**Mouse stool organic acids after acute and chronic carbon tetrachloride liver injury (targeted LC-MS, negative mode)**

Mice were injected intraperitoneally with carbon tetrachloride (CCl4), a hepatotoxin that causes liver injury through radicals formed by CYP2E1. The chronic groups received 1%, 5% or 10% CCl4 in olive oil three times a week for four weeks. The acute groups were given olive oil for eleven injections and then one 1% or 5% CCl4 dose. Feces were taken 24 h after the final injection and compared with olive-oil-only controls.

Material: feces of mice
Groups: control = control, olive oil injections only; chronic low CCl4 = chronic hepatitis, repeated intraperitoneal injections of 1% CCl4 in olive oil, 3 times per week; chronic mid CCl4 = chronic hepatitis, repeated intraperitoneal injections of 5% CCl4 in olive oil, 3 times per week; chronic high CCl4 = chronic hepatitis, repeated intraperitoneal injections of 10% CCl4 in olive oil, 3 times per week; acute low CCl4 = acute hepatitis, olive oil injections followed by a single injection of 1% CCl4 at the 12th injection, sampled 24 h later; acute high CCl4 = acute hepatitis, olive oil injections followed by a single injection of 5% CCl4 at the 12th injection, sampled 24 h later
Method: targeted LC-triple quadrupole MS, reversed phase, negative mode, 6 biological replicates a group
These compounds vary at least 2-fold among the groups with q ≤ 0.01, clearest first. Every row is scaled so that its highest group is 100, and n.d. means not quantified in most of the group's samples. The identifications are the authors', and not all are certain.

name	control	chronic low CCl4	chronic mid CCl4	chronic high CCl4	acute low CCl4	acute high CCl4
Succinic acid	10	10	25	100	11	10
Docosahexaenoic acid	47	39	72	100	59	22
Citric acid	24	32	53	100	34	23
Isocitric acid	23	36	51	100	39	28
Deoxycholic acid	100	53	44	45	67	18
4-Hydroxyphenylacetic acid	62	49	100	96	57	23
Malic acid	30	34	46	100	50	39

The TCA-cycle intermediates citrate, isocitrate, malate and succinate all peak in the highest chronic dose group. Deoxycholic acid, a secondary bile acid made by gut bacteria from cholic acid, is highest in controls, lower in all chronic groups, and lowest after the higher single dose. This fits the idea that liver injury alters bile acid flow to the gut and microbial metabolism.